# Proteome of parental, estrogen-deprived and tamoxifen-resistant human MCF7 cells after one hour of PAK1 inhibition (1 to 202 of 1416)

Parental MCF7 breast cancer cells and their long-term estrogen-deprived (LTED) and tamoxifen-resistant (TAMR) derivatives were exposed for 60 min to 6 µM NVS-PAK1-1 or to DMSO. NVS-PAK1-1 is a selective allosteric inhibitor of the kinase PAK1. Whole-cell total protein was then measured.

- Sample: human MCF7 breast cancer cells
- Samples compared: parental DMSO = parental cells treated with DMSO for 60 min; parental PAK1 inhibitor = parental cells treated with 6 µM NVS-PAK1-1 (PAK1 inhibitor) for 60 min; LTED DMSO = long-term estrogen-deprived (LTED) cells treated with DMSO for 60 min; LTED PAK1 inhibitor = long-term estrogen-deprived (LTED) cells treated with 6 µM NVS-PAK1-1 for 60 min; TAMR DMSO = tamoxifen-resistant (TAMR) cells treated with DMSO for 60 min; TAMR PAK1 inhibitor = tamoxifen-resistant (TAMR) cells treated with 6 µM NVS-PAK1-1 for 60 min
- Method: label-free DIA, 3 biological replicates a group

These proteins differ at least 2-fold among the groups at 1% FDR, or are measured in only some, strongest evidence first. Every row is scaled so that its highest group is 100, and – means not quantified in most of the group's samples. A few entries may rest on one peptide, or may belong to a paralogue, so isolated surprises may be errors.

| Gene | Accession | parental DMSO | parental PAK1 inhibitor | LTED DMSO | LTED PAK1 inhibitor | TAMR DMSO | TAMR PAK1 inhibitor |
| --- | --- | --- | --- | --- | --- | --- | --- |
| ASS1 | P00966 | 96 | 100 | 21 | 21 | 2 | 2 |
| KYNU | Q16719 | 26 | 26 | 100 | 100 | 1 | 1 |
| OAS3 | Q9Y6K5 | 100 | 96 | 2 | 2 | 10 | 9 |
| CYP1B1 | Q16678 | 9 | 9 | 100 | 100 | 2 | 2 |
| LGALS3BP | Q08380 | 94 | 100 | 4 | 4 | 20 | 21 |
| MARCKS | P29966 | 15 | 14 | 100 | 91 | 5 | 4 |
| CA12 | O43570 | 94 | 100 | 29 | 27 | 4 | 3 |
| CA2 | P00918 | 96 | 100 | 6 | 6 | 10 | 10 |
| USP8 | P40818 | 7 | 8 | 100 | 97 | 6 | 6 |
| SLC26A2 | P50443 | 100 | 99 | 11 | 11 | 4 | 5 |
| SPPL2A | Q8TCT8 | 6 | 6 | 100 | 99 | 4 | 4 |
| ANXA6 | P08133 | 83 | 100 | 3 | 8 | 4 | 3 |
| RAPGEFL1 | Q9UHV5 | 95 | 100 | – | <1 | 9 | 10 |
| LRRC58 | Q96CX6 | 8 | 10 | 4 | 5 | 100 | 97 |
| PDZK1 | Q5T2W1 | 100 | 95 | <1 | <1 | – | – |
| AGR2 | O95994 | 9 | 10 | 98 | 100 | 44 | 46 |
| ABAT | P80404 | 100 | 98 | 30 | 31 | 10 | 10 |
| MYO5A | Q9Y4I1 | 9 | 10 | 97 | 100 | 9 | 9 |
| BASP1 | P80723 | 4 | 3 | 94 | 100 | 9 | 7 |
| CENPV | Q7Z7K6 | 4 | 4 | 52 | 61 | 99 | 100 |
| DCLK1 | O15075 | 14 | 16 | 99 | 100 | 6 | 6 |
| PLCD3 | Q8N3E9 | 100 | 99 | 17 | 15 | 10 | 10 |
| CRABP2 | P29373 | 56 | 59 | 93 | 100 | 11 | 12 |
| RIGI | O95786 | 100 | 97 | 5 | 8 | 8 | 8 |
| TNS3 | Q68CZ2 | 12 | 12 | 31 | 31 | 100 | 98 |
| GDAP1 | Q8TB36 | 9 | 9 | 99 | 100 | 10 | 10 |
| FLNA | P21333 | 14 | 14 | 98 | 100 | 41 | 42 |
| MOCS2 | O96007 | 99 | 100 | 10 | 10 | 10 | 10 |
| AP4E1 | Q9UPM8 | 17 | 17 | 99 | 100 | 13 | 12 |
| SLC7A11 | Q9UPY5 | 10 | 8 | 65 | 100 | – | 3 |
| SLC3A2 | P08195 | 96 | 100 | 55 | 61 | 13 | 13 |
| MYO5C | Q9NQX4 | 21 | 21 | 100 | 99 | 14 | 14 |
| LMCD1 | Q9NZU5 | 14 | 13 | 100 | 93 | 10 | 11 |
| DHRS2 | Q13268 | 95 | 100 | 76 | 74 | 8 | 9 |
| SLC27A2 | O14975 | 13 | 14 | 100 | 97 | 10 | 10 |
| ST8SIA4 | Q92187 | 15 | 15 | 100 | 94 | 10 | 11 |
| CELSR2 | Q9HCU4 | 100 | 94 | 11 | 8 | 16 | 15 |
| SLC7A5 | Q01650 | 100 | 91 | 54 | 59 | 9 | 9 |
| ST3GAL1 | Q11201 | 10 | 4 | 100 | 96 | 31 | 31 |
| FUT8 | Q9BYC5 | 9 | 10 | 100 | 96 | 14 | 14 |
| TUBB3 | Q13509 | 97 | 100 | 58 | 57 | 5 | 5 |
| BMP7 | P18075 | 6 | 11 | 30 | 31 | 100 | 94 |
| CORO1A | P31146 | 100 | 90 | 24 | 23 | 11 | 11 |
| LXN | Q9BS40 | 13 | 12 | 100 | 99 | 30 | 28 |
| L1CAM | P32004 | 12 | 13 | 98 | 100 | 67 | 74 |
| AIFM2 | Q9BRQ8 | 54 | 52 | 9 | 9 | 100 | 95 |
| ACSL1 | P33121 | 91 | 96 | 13 | 14 | 100 | 98 |
| PPM1E | Q8WY54 | 100 | 87 | 40 | 36 | 8 | 8 |
| CLIC3 | O95833 | 98 | 100 | 10 | 13 | 5 | 4 |
| TGFB2 | P61812 | 6 | 6 | 3 | 8 | 100 | 87 |
| G6PD | P11413 | 26 | 27 | 100 | 99 | 15 | 15 |
| TAPBP | O15533 | 100 | 89 | 6 | 8 | 96 | 86 |
| NCAM2 | O15394 | 15 | 15 | 36 | 38 | 98 | 100 |
| EIF2AK2 | P19525 | 99 | 100 | 17 | 18 | 32 | 33 |
| ARPP19 | P56211 | 4 | 5 | 64 | 100 | 6 | 8 |
| PLEKHF1 | Q96S99 | 12 | 7 | 61 | 56 | 100 | 97 |
| ABCG2 | Q9UNQ0 | 22 | 20 | 100 | 94 | 11 | 11 |
| BZW2 | Q9Y6E2 | 33 | 32 | 98 | 100 | 20 | 19 |
| LYSMD2 | Q8IV50 | 14 | 15 | 95 | 100 | 13 | 12 |
| SDSL | Q96GA7 | 59 | 55 | 100 | 99 | 11 | 12 |
| UGDH | O60701 | 17 | 17 | 100 | 98 | 33 | 34 |
| SAMHD1 | Q9Y3Z3 | 98 | 100 | 19 | 19 | 40 | 41 |
| POLR1F | Q3B726 | 21 | 20 | 100 | 97 | 14 | 15 |
| EPHA4 | P54764 | 67 | 66 | 100 | 92 | 10 | 11 |
| FAM107B | Q9H098 | 8 | 8 | 31 | 35 | 86 | 100 |
| FBP1 | P09467 | 17 | 18 | 29 | 28 | 93 | 100 |
| PYGL | P06737 | 23 | 23 | 99 | 100 | 14 | 13 |
| HLA-A | P04439 | 92 | 100 | 12 | 15 | 17 | 18 |
| PREX1 | Q8TCU6 | 17 | 16 | 100 | 97 | 42 | 42 |
| ZNF185 | O15231 | 28 | 27 | 100 | 97 | 13 | 15 |
| HELZ2 | Q9BYK8 | 100 | 95 | 22 | 21 | 21 | 20 |
| TMOD3 | Q9NYL9 | 17 | 15 | 100 | 96 | 17 | 16 |
| DMXL2 | Q8TDJ6 | 25 | 25 | 100 | 94 | 16 | 13 |
| SMPDL3B | Q92485 | 91 | 100 | 10 | 10 | 18 | 18 |
| CDKN1A | P38936 | 24 | 29 | 100 | 100 | 14 | 14 |
| QPRT | Q15274 | 93 | 100 | 46 | 51 | 7 | 9 |
| TFPI | P10646 | 9 | 9 | 100 | 98 | 24 | 19 |
| SH3BGRL2 | Q9UJC5 | 10 | 9 | 100 | 87 | 51 | 42 |
| BAIAP2L1 | Q9UHR4 | 60 | 60 | 100 | 97 | 13 | 13 |
| ITGA2 | P17301 | 100 | 94 | 18 | 20 | 20 | 19 |
| CAPN2 | P17655 | 97 | 100 | 51 | 48 | 11 | 11 |
| GREB1 | Q4ZG55 | 100 | 98 | 4 | 4 | 31 | – |
| TMOD2 | Q9NZR1 | 4 | 5 | 42 | 100 | 12 | 14 |
| PSMB10 | P40306 | 95 | 100 | 12 | 14 | 34 | 33 |
| CLU | P10909 | 12 | 13 | 100 | 100 | 59 | 61 |
| ACSS1 | Q9NUB1 | 29 | 27 | 12 | 10 | 100 | 99 |
| PALS2 | Q9NZW5 | 35 | 37 | 99 | 100 | 20 | 20 |
| EEF1A2 | Q05639 | 15 | 16 | 93 | 100 | 60 | 58 |
| ARMC9 | Q7Z3E5 | 77 | 73 | 98 | 100 | 19 | 18 |
| PNPO | Q9NVS9 | 81 | 92 | 16 | 15 | 98 | 100 |
| DLD | P09622 | 97 | 100 | 25 | 25 | 97 | 98 |
| STAT1 | P42224 | 100 | 96 | 24 | 23 | 21 | 21 |
| MYOF | Q9NZM1 | 100 | 98 | 82 | 82 | 23 | 23 |
| LGALS1 | P09382 | 93 | 100 | 62 | 61 | 8 | 7 |
| ADGRG1 | Q9Y653 | 100 | 95 | 32 | 47 | 7 | – |
| SLC67A1 | Q96BI1 | 51 | 47 | 100 | 100 | 19 | 17 |
| MYO1B | O43795 | 22 | 21 | 100 | 99 | 78 | 81 |
| CAB39L | Q9H9S4 | 17 | 17 | 85 | 85 | 99 | 100 |
| FRG1 | Q14331 | 100 | 94 | 12 | 14 | 90 | 83 |
| POF1B | Q8WVV4 | 96 | 100 | 6 | 4 | – | – |
| QSOX2 | Q6ZRP7 | 66 | 70 | 23 | 23 | 98 | 100 |
| PGM5 | Q15124 | 29 | 31 | 19 | 16 | 94 | 100 |
| CSRP1 | P21291 | 45 | 43 | 100 | 98 | 19 | 19 |
| RAB27A | P51159 | 18 | 20 | 100 | 98 | 22 | 22 |
| SEMA3B | Q13214 | 100 | 82 | – | 5 | – | – |
| PTGR1 | Q14914 | 74 | 71 | 98 | 100 | 24 | 23 |
| ABCC5 | O15440 | 22 | 22 | 100 | 100 | 61 | 59 |
| SLC16A3 | O15427 | 64 | 63 | 100 | 95 | 18 | 16 |
| CA8 | P35219 | 100 | 89 | 72 | 69 | 19 | 17 |
| AP4B1 | Q9Y6B7 | 26 | 26 | 100 | 98 | 21 | 22 |
| TAGLN | Q01995 | 19 | 19 | 100 | 99 | 48 | 55 |
| EML2 | O95834 | 31 | 31 | 100 | 100 | 18 | 17 |
| SEMA4C | Q9C0C4 | 99 | 100 | 35 | 33 | 20 | 21 |
| UBE2L6 | O14933 | 100 | 99 | 18 | 16 | 16 | 13 |
| AHNAK | Q09666 | 100 | 97 | 26 | 31 | 12 | 14 |
| IGSF3 | O75054 | 27 | 28 | 98 | 100 | 95 | 95 |
| ANXA9 | O76027 | 95 | 100 | 45 | 44 | 15 | 15 |
| TAPT1 | Q6NXT6 | 18 | 19 | 100 | 98 | 54 | 55 |
| PLOD2 | O00469 | 96 | 100 | 23 | 24 | 22 | 23 |
| FKBP11 | Q9NYL4 | 100 | 95 | 15 | 17 | 36 | 34 |
| ISG15 | P05161 | 96 | 100 | 33 | 33 | 24 | 24 |
| KIF5C | O60282 | 17 | 14 | 100 | 100 | 43 | 42 |
| HLA-C | P10321 | 100 | 100 | 10 | 15 | 26 | 27 |
| RHOD | O00212 | 100 | 95 | 17 | 19 | 17 | 14 |
| PLCG2 | P16885 | 97 | 100 | 68 | 70 | 12 | 17 |
| IFITM3 | Q01628 | 100 | 89 | 11 | 14 | 10 | 5 |
| SELENBP1 | Q13228 | 22 | 22 | 34 | 34 | 98 | 100 |
| ETFDH | Q16134 | 60 | 58 | 21 | 23 | 96 | 100 |
| TFF1 | P04155 | 96 | 100 | 11 | 12 | – | – |
| TTC39A | Q5SRH9 | 100 | 97 | 33 | 32 | 21 | 20 |
| ECI2 | O75521 | 100 | 96 | 25 | 24 | 34 | 34 |
| EPB41L2 | O43491 | 31 | 32 | 94 | 100 | 21 | 20 |
| RPS6KA3 | P51812 | 99 | 100 | 25 | 24 | 27 | 26 |
| HLA-H | P01893 | 100 | 87 | 5 | – | 43 | 49 |
| SLC7A2 | P52569 | 100 | 95 | 79 | 72 | 19 | 17 |
| SORBS3 | O60504 | 27 | 20 | 99 | 100 | 15 | 15 |
| ACADM | P11310 | 100 | 99 | 23 | 24 | 86 | 88 |
| SPHK1 | Q9NYA1 | 100 | 98 | 4 | 8 | 42 | 40 |
| MTRR | Q9UBK8 | 98 | 100 | 22 | 18 | 95 | 90 |
| SEC11C | Q9BY50 | 60 | 70 | 20 | 23 | 100 | 91 |
| GALC | P54803 | 45 | 44 | 100 | 100 | 18 | 20 |
| FARP1 | Q9Y4F1 | 14 | 16 | 100 | 89 | 43 | 40 |
| FERMT1 | Q9BQL6 | 79 | 77 | 16 | 22 | 100 | 91 |
| ABHD4 | Q8TB40 | 18 | 18 | 100 | 99 | 52 | 45 |
| SHROOM3 | Q8TF72 | 28 | 28 | 10 | 15 | 93 | 100 |
| ADSS1 | Q8N142 | 89 | 100 | 71 | 66 | 22 | 18 |
| AP1G2 | O75843 | 42 | 45 | 99 | 100 | 23 | 24 |
| ETHE1 | O95571 | 98 | 100 | 85 | 84 | 27 | 24 |
| TFB2M | Q9H5Q4 | 64 | 61 | 26 | 26 | 98 | 100 |
| LAMB1 | P07942 | 67 | 65 | 20 | 19 | 98 | 100 |
| SLC25A4 | P12235 | 58 | 55 | 24 | 23 | 93 | 100 |
| SCIN | Q9Y6U3 | 31 | 32 | 55 | 57 | 100 | 100 |
| FDXR | P22570 | 100 | 96 | 51 | 53 | 29 | 28 |
| MLKL | Q8NB16 | 100 | 99 | 25 | 23 | 57 | 54 |
| NECTIN4 | Q96NY8 | 75 | 76 | 100 | 96 | 21 | 21 |
| FLNB | O75369 | 100 | 100 | 75 | 76 | 28 | 29 |
| TERT | O14746 | 49 | 45 | – | 4 | 88 | 100 |
| HSPB8 | Q9UJY1 | 100 | 99 | 64 | 47 | 14 | 12 |
| ARMT1 | Q9H993 | 58 | 61 | 100 | 91 | 24 | 23 |
| ARFGEF3 | Q5TH69 | 27 | 26 | 100 | 97 | 81 | 79 |
| TST | Q16762 | 100 | 99 | 62 | 61 | 27 | 26 |
| RIT1 | Q92963 | 19 | 23 | 97 | 100 | 23 | 23 |
| KALRN | O60229 | 62 | 66 | 93 | 100 | 11 | 20 |
| LACTB | P83111 | 24 | 24 | 99 | 100 | 32 | 31 |
| AP4S1 | Q9Y587 | 37 | 37 | 94 | 100 | 23 | 24 |
| EPS8L2 | Q9H6S3 | 100 | 97 | 91 | 85 | 26 | 25 |
| ABHD17B | Q5VST6 | 95 | 65 | – | 7 | 100 | 71 |
| DUS2 | Q9NX74 | 83 | 83 | 25 | 26 | 97 | 100 |
| CT83 | Q5H943 | 30 | 34 | 87 | 100 | 19 | 25 |
| LPCAT3 | Q6P1A2 | 28 | 22 | 18 | 21 | 100 | 93 |
| SAMD11 | Q96NU1 | 98 | 100 | 11 | 14 | 88 | 77 |
| ATP2A3 | Q93084 | 22 | 20 | 100 | 100 | 36 | 36 |
| BCL2 | P10415 | 97 | 100 | 84 | 85 | 14 | 15 |
| LIN7A | O14910 | 48 | 45 | 92 | 100 | 19 | 25 |
| ESPN | B1AK53 | 100 | 89 | 28 | 14 | 43 | 45 |
| ISG20 | Q96AZ6 | 92 | 100 | 20 | 20 | 18 | 17 |
| LEO1 | Q8WVC0 | 33 | 32 | 95 | 100 | 25 | 28 |
| TMEM106B | Q9NUM4 | 50 | 52 | 94 | 100 | 23 | 20 |
| FKBP10 | Q96AY3 | 18 | 17 | 88 | 100 | 26 | 30 |
| CYP1A1 | P04798 | – | – | 100 | 98 | 8 | 9 |
| DUS3L | Q96G46 | 100 | 100 | 19 | 19 | 81 | 81 |
| BAG3 | O95817 | 100 | 98 | 96 | 81 | 22 | 17 |
| SLC39A8 | Q9C0K1 | 12 | 16 | 90 | 100 | 61 | 53 |
| ASNS | P08243 | 45 | 44 | 99 | 100 | 28 | 28 |
| FAM210B | Q96KR6 | 11 | 11 | 18 | 19 | 100 | 87 |
| PFKFB2 | O60825 | 100 | 97 | 36 | 36 | 30 | 27 |
| ERAP1 | Q9NZ08 | 98 | 100 | 30 | 29 | 94 | 91 |
| SULT1A3/SULT1A4 | P0DMM9 | 93 | 100 | 38 | 38 | 18 | 19 |
| GPRC5A | Q8NFJ5 | 20 | 21 | 100 | 96 | 19 | 16 |
| PCYOX1 | Q9UHG3 | 98 | 100 | 31 | 30 | 82 | 80 |
| DDR1 | Q08345 | 33 | 33 | 30 | 28 | 100 | 98 |
| ACO1 | P21399 | 93 | 94 | 31 | 31 | 100 | 99 |
| HPDL | Q96IR7 | 44 | 45 | 25 | 27 | 99 | 100 |
| SQSTM1 | Q13501 | 68 | 65 | 100 | 99 | 29 | 31 |
| GLUL | P15104 | 100 | 98 | 30 | 31 | 28 | 27 |
| SRC | P12931 | 100 | 92 | 30 | 30 | 36 | 36 |
| FUNDC2 | Q9BWH2 | 30 | 30 | 100 | 93 | 71 | 75 |
| OPLAH | O14841 | 31 | 31 | 28 | 27 | 99 | 100 |
| FDFT1 | P37268 | 100 | 98 | 33 | 32 | 29 | 28 |
| LIMD2 | Q9BT23 | 82 | 83 | 15 | – | 100 | 97 |
| SLC2A1 | P11166 | 100 | 94 | 35 | 34 | 30 | 28 |
| CRIP2 | P52943 | 71 | 76 | 79 | 100 | 18 | 23 |

Within each line, inhibitor-treated and DMSO cells are nearly identical, as expected for total protein after only an hour, so the differences are among the cell lines. Parental cells show higher interferon-stimulated proteins (OAS3, RIG-I, galectin-3-binding protein) and more of the estrogen-responsive carbonic anhydrase 12. LTED cells are marked by kynureninase, CYP1B1 and USP8, and TAMR cells by tensin-3 and LRRC58.